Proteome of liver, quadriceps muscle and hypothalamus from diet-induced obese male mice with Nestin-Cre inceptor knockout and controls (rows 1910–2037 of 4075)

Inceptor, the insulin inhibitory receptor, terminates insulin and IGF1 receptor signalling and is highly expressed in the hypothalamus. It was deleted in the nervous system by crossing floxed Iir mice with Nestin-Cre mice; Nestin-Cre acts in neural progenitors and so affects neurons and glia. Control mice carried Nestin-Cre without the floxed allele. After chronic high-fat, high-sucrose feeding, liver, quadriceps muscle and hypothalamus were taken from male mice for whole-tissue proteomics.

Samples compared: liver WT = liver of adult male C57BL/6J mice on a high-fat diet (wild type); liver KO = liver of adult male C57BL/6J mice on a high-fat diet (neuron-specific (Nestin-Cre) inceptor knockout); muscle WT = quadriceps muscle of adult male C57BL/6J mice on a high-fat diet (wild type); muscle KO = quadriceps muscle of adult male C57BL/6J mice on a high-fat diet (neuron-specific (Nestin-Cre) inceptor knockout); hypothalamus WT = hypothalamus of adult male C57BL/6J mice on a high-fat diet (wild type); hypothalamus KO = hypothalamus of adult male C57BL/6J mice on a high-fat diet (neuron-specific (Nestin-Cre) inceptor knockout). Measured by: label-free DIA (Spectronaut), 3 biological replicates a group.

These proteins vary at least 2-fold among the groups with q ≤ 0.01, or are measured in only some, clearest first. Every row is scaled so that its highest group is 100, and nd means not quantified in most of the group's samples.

| gene name | description | liver WT | liver KO | muscle WT | muscle KO | hypothalamus WT | hypothalamus KO |
| --- | --- | --- | --- | --- | --- | --- | --- |
| Camk1 | Calcium/calmodulin-dependent protein kinase type 1 | 20 | 21 | 66 | 63 | 100 | 82 |
| Rpl35a | Large ribosomal subunit protein eL33 | 89 | 100 | 40 | 49 | 19 | 19 |
| Ston2 | Stonin-2 | 23 | 27 | 100 | 91 | 82 | 74 |
| Akt1s1 | Proline-rich AKT1 substrate 1 | 37 | 30 | 100 | 59 | 22 | 15 |
| Oga | Protein O-GlcNAcase | 13 | 20 | 19 | nd | 95 | 100 |
| Farp2 | FERM, ARHGEF and pleckstrin domain-containing protein 2 | 100 | 52 | nd | nd | 11 | 7 |
| Mtnd5 | NADH-ubiquinone oxidoreductase chain 5 | 22 | 22 | 79 | 100 | 21 | 23 |
| Fgb | Fibrinogen beta chain | 100 | 91 | 61 | 50 | 12 | 14 |
| Cox7b | Cytochrome c oxidase subunit 7B, mitochondrial | 39 | 37 | 86 | 100 | 19 | 19 |
| Cops4 | COP9 signalosome complex subunit 4 | 27 | 22 | 48 | 50 | 100 | 97 |
| Lsm8 | U6 snRNA-associated Sm-like protein LSm8 | 44 | 26 | 17 | 21 | 95 | 100 |
| Scrn3 | Secernin-3 | 23 | 21 | 84 | 100 | 22 | 24 |
| Eps8l2 | Epidermal growth factor receptor kinase substrate 8-like protein 2 | 100 | 22 | nd | nd | 5 | 5 |
| Txndc15 | Thioredoxin domain-containing protein 15 | 100 | 87 | 14 | 28 | 26 | 27 |
| Ankh | Mineralization regulator ANKH | 9 | 6 | 100 | nd | 39 | 45 |
| Ttc5 | Tetratricopeptide repeat protein 5 | 8 | nd | nd | nd | 100 | 67 |
| Cyp20a1 | Cytochrome P450 20A1 | 96 | 100 | 19 | 27 | 18 | 18 |
| Arih1 | E3 ubiquitin-protein ligase ARIH1 | 24 | 29 | 87 | 100 | 23 | 26 |
| Arf6 | ADP-ribosylation factor 6 | 36 | 56 | 9 | 27 | 90 | 100 |
| Asap2 | Arf-GAP with SH3 domain, ANK repeat and PH domain-containing protein 2 | 24 | 20 | nd | nd | 100 | 100 |
| Lman2 | Vesicular integral-membrane protein VIP36 | 100 | 90 | 38 | 35 | 29 | 28 |
| Hnrnpc | Heterogeneous nuclear ribonucleoproteins C1/C2 | 36 | 36 | 35 | 9 | 100 | 98 |
| Golga7 | Golgin subfamily A member 7 | 22 | 12 | nd | nd | 82 | 100 |
| Oxsr1 | Serine/threonine-protein kinase OSR1 | 21 | 21 | 100 | 89 | 34 | 32 |
| Hs1bp3 | HCLS1-binding protein 3 | 100 | 81 | 10 | nd | 60 | 58 |
| Ndufa13 | NADH dehydrogenase [ubiquinone] 1 alpha subcomplex subunit 13 | 19 | 20 | 77 | 100 | 38 | 38 |
| Zfp37 | Zinc finger protein 37 | 10 | 7 | nd | nd | 94 | 100 |
| Clic1 | Chloride intracellular channel protein 1 | 66 | 100 | 38 | 36 | 14 | 14 |
| Cald1 | Isoform of E9QA15, Caldesmon 1 | 100 | 73 | 18 | 25 | 19 | 19 |
| Mrpl27 | Large ribosomal subunit protein bL27m | 48 | 69 | 100 | 93 | 21 | 22 |
| Grb2 | Growth factor receptor-bound protein 2 | 15 | 14 | 91 | 100 | 41 | 42 |
| Daam1 | Disheveled-associated activator of morphogenesis 1 | 43 | 51 | 23 | 12 | 100 | 98 |
| Utrn | Utrophin | 57 | 50 | 90 | 100 | 18 | 20 |
| Cyp2d10 | Cytochrome P450 2D10 | 100 | 68 | 9 | 6 | nd | nd |
| Naa16 | N-alpha-acetyltransferase 16, NatA auxiliary subunit | 67 | 100 | 95 | 58 | 5 | 6 |
| Rps6kb2 | Ribosomal protein S6 kinase beta-2 | 21 | 24 | 100 | 68 | 14 | 8 |
| Ggact | Gamma-glutamylaminecyclotransferase | 99 | 100 | 32 | 27 | 31 | 29 |
| Rps29 | Small ribosomal subunit protein uS14 | 61 | 100 | 77 | 76 | 21 | 19 |
| Pogz | Pogo transposable element with ZNF domain | 9 | nd | nd | nd | 76 | 100 |
| Aplp2 | Isoform of Q06335, Amyloid-like protein 2 | 21 | 29 | 38 | 27 | 100 | 86 |
| Lipa | Lysosomal acid lipase/cholesteryl ester hydrolase | 100 | 74 | nd | nd | 13 | 13 |
| Cfd | Complement factor D | 17 | 18 | 100 | 41 | 8 | 8 |
| Mrpl14 | Large ribosomal subunit protein uL14m | 37 | 76 | 88 | 100 | 12 | 13 |
| Hexd | Hexosaminidase D | nd | nd | 98 | 100 | 21 | 18 |
| Atp11c | Phospholipid-transporting ATPase 11C | 100 | 58 | nd | nd | 12 | 11 |
| Lnpk | Endoplasmic reticulum junction formation protein lunapark | 14 | 9 | 30 | 74 | 86 | 100 |
| Ucp1 | Mitochondrial brown fat uncoupling protein 1 | nd | nd | 100 | 19 | 10 | nd |
| Dhx15 | ATP-dependent RNA helicase DHX15 | 92 | 100 | 30 | 18 | 70 | 77 |
| Dglucy | D-glutamate cyclase, mitochondrial | 82 | 100 | 78 | 75 | 24 | 24 |
| Tsc2 | Isoform of Q61037, Rap-GAP domain-containing protein | 21 | 23 | 46 | 48 | 100 | 99 |
| Cpsf6 | Isoform of Q6NVF9, Cleavage and polyadenylation specificity factor subunit 6 | 45 | 47 | 14 | 16 | 100 | 89 |
| Phyh | Phytanoyl-CoA dioxygenase, peroxisomal | 100 | 79 | nd | nd | 10 | 10 |
| Ogt | UDP-N-acetylglucosamine--peptide N-acetylglucosaminyltransferase 110 kDa subunit | 25 | 33 | 100 | 89 | 95 | 95 |
| Agtpbp1 | Cytosolic carboxypeptidase 1 | nd | 9 | 100 | 78 | 35 | 49 |
| Nme3 | Nucleoside diphosphate kinase 3 | 100 | 86 | 19 | 38 | 84 | 78 |
| Bub3 | Mitotic checkpoint protein BUB3 | 56 | 56 | nd | 17 | 93 | 100 |
| Dab2ip | Disabled homolog 2-interacting protein | 8 | 9 | nd | 16 | 84 | 100 |
| Ophn1 | Oligophrenin-1 | 23 | 11 | nd | nd | 90 | 100 |
| Fnta | Protein farnesyltransferase/geranylgeranyltransferase type-1 subunit alpha | 23 | 29 | 73 | 100 | 55 | 54 |
| Stt3a | Dolichyl-diphosphooligosaccharide--protein glycosyltransferase subunit STT3A | 100 | 77 | 21 | 33 | 18 | 22 |
| Adh5 | Alcohol dehydrogenase class-3 | 100 | 84 | 25 | 31 | 23 | 24 |
| Epm2aip1 | EPM2A-interacting protein 1 | 20 | 20 | 39 | 39 | 100 | 96 |
| Hadha | Trifunctional enzyme subunit alpha, mitochondrial | 68 | 51 | 92 | 100 | 18 | 19 |
| Wdr48 | WD repeat-containing protein 48 | 31 | 38 | 14 | 12 | 92 | 100 |
| Poldip3 | Polymerase delta-interacting protein 3 | 58 | 100 | 29 | nd | 32 | 29 |
| Inpp5f | Phosphatidylinositide phosphatase SAC2 | 27 | 23 | nd | nd | 83 | 100 |
| Rab35 | Ras-related protein Rab-35 | 8 | nd | nd | nd | 100 | 99 |
| Serpina3k | Isoform of P07759, Serine protease inhibitor A3K | 82 | 39 | 100 | 50 | 23 | 13 |
| Sdha | Succinate dehydrogenase [ubiquinone] flavoprotein subunit, mitochondrial | 44 | 41 | 72 | 100 | 22 | 22 |
| Sars1 | Serine--tRNA ligase, cytoplasmic | 26 | 24 | 33 | 39 | 100 | 97 |
| Gch1 | GTP cyclohydrolase 1 | 100 | 90 | nd | nd | 11 | 19 |
| Irgq | Immunity-related GTPase family Q protein | 17 | 20 | 25 | 25 | 100 | 94 |
| Fads2 | Acyl-CoA 6-desaturase | 84 | 100 | nd | nd | 20 | 19 |
| Fkbp4 | Peptidyl-prolyl cis-trans isomerase FKBP4 | 80 | 79 | 21 | 29 | 100 | 100 |
| F8a1 | 40-kDa huntingtin-associated protein | 22 | 23 | nd | nd | 100 | 85 |
| Pkp4 | Plakophilin-4 | 16 | 17 | 6 | 9 | 98 | 100 |
| Acsl3 | Fatty acid CoA ligase Acsl3 | 24 | 24 | 100 | 87 | 60 | 65 |
| Ppia | Peptidyl-prolyl cis-trans isomerase A | 39 | 36 | 21 | 18 | 100 | 97 |
| Impa1 | Inositol monophosphatase 1 | 28 | 25 | 71 | 72 | 100 | 95 |
| Etfa | Electron transfer flavoprotein subunit alpha, mitochondrial | 100 | 86 | 51 | 63 | 17 | 18 |
| Ahsa1 | Activator of 90 kDa heat shock protein ATPase homolog 1 | 31 | 20 | 15 | 21 | 100 | 90 |
| Top3b | DNA topoisomerase 3-beta-1 | 38 | 46 | 100 | 60 | 13 | 9 |
| Ssb | Lupus La protein homolog | 48 | 55 | 10 | nd | 98 | 100 |
| Rusf1 | Isoform of Q91W34, RUS family member 1 | 95 | 92 | 16 | 13 | 99 | 100 |
| Pals1 | Protein PALS1 | 8 | 7 | nd | nd | 98 | 100 |
| Khdrbs1 | KH domain-containing, RNA-binding, signal transduction-associated protein 1 | 49 | 41 | 28 | 30 | 100 | 98 |
| Gnpda1 | Glucosamine-6-phosphate deaminase 1 | 57 | 72 | 23 | 10 | 100 | 97 |
| Prrc2c | Protein PRRC2C | 60 | 58 | 21 | 24 | 100 | 85 |
| Abcc4 | ATP-binding cassette sub-family C member 4 | nd | 19 | 90 | 100 | 18 | 18 |
| Eci2 | Enoyl-CoA delta isomerase 2 | 100 | 81 | 52 | 49 | 21 | 20 |
| Vps28 | Vacuolar protein sorting-associated protein 28 homolog | 28 | 13 | 51 | 40 | 100 | 96 |
| Inpp5a | Inositol polyphosphate-5-phosphatase A | 21 | 23 | 33 | 31 | 90 | 100 |
| Ccdc50 | Coiled-coil domain-containing protein 50 | 18 | 5 | nd | nd | 81 | 100 |
| Slc17a6 | Vesicular glutamate transporter 2 | 7 | nd | 100 | nd | 38 | 38 |
| Dlat | Dihydrolipoyllysine-residue acetyltransferase component of pyruvate dehydrogenase complex, mitochondrial | 29 | 20 | 100 | 93 | 76 | 77 |
| Rab33b | Ras-related protein Rab-33B | 7 | 12 | 19 | nd | 100 | 97 |
| Arhgap23 | Rho GTPase-activating protein 23 | 9 | 12 | 12 | nd | 100 | 95 |
| Ecsit | Isoform of Q9QZH6, Evolutionarily conserved signaling intermediate in Toll pathway, mitochondrial | 32 | 37 | 100 | 98 | 23 | 28 |
| Tsc22d3 | TSC22 domain family protein 3 | nd | 9 | 41 | 40 | 86 | 100 |
| Mrps16 | Small ribosomal subunit protein bS16m | 63 | 99 | 100 | 86 | 23 | 24 |
| Pip4p2 | Type 2 phosphatidylinositol 4,5-bisphosphate 4-phosphatase | 22 | 21 | 100 | 82 | 61 | 45 |
| Prkcsh | Glucosidase 2 subunit beta | 100 | 93 | 22 | 26 | 63 | 57 |
| Lmnb1 | Lamin-B1 | 22 | 19 | 45 | 39 | 92 | 100 |
| Mrpl16 | Large ribosomal subunit protein uL16m | 60 | 90 | 100 | 88 | 21 | 22 |
| Nedd4l | E3 ubiquitin-protein ligase NEDD4-like | 35 | 38 | 22 | 28 | 100 | 94 |
| Reps1 | RalBP1-associated Eps domain-containing protein 1 | 23 | 24 | nd | 16 | 98 | 100 |
| Trip11 | GRIP domain-containing protein | 75 | 100 | 61 | 51 | 20 | 16 |
| Atp11a | Phospholipid-transporting ATPase IH | 100 | 62 | nd | nd | 12 | 12 |
| Tapt1 | Transmembrane anterior posterior transformation protein 1 | 31 | 23 | 99 | 100 | 27 | 28 |
| Rnf157 | E3 ubiquitin ligase Rnf157 | 10 | 24 | nd | nd | 100 | 91 |
| Dbnl | Drebrin-like protein | 25 | 31 | 18 | 24 | 100 | 81 |
| Pdia6 | Isoform of Q922R8, Protein disulfide-isomerase A6 | 100 | 70 | 9 | 5 | 30 | 31 |
| Cherp | Calcium homeostasis endoplasmic reticulum protein | 96 | 100 | 45 | 19 | 83 | 71 |
| Ppfia3 | Liprin-alpha-3 | 9 | nd | nd | nd | 100 | 97 |
| Dhtkd1 | 2-oxoadipate dehydrogenase complex component E1 | 100 | 23 | nd | nd | 15 | nd |
| Pnpla7 | Patatin-like phospholipase domain-containing protein 7 | 46 | 42 | 99 | 100 | 20 | 21 |
| Fads6 | Fatty acid desaturase 6 | 100 | 87 | nd | nd | 17 | 16 |
| Ptprn2 | Receptor-type tyrosine-protein phosphatase N2 | 8 | 17 | nd | nd | 89 | 100 |
| Ubqln1 | Ubiquilin-1 | 58 | 61 | 24 | 24 | 100 | 81 |
| Ttl | Tubulin--tyrosine ligase | 17 | 10 | nd | nd | 90 | 100 |
| Gsk3a | Glycogen synthase kinase-3 alpha | 23 | 17 | 46 | 63 | 100 | 92 |
| Nrxn1 | Neurexin-1 | nd | 10 | nd | nd | 88 | 100 |
| Trim26 | Tripartite motif-containing protein 26 | 42 | 100 | 90 | 87 | 9 | 12 |
| Slc25a25 | Mitochondrial adenyl nucleotide antiporter SLC25A25 | 44 | 58 | 21 | 21 | 98 | 100 |
| Mars2 | Methionine--tRNA ligase, mitochondrial | 19 | 18 | 100 | 93 | 46 | 41 |
| Armc6 | Armadillo repeat-containing protein 6 | 20 | 20 | 68 | 58 | 97 | 100 |
| Pspc1 | Paraspeckle component 1 | 8 | 7 | 7 | 33 | 92 | 100 |
| Ccdc90b | Coiled-coil domain-containing protein 90B, mitochondrial | 37 | 34 | 80 | 100 | 23 | 27 |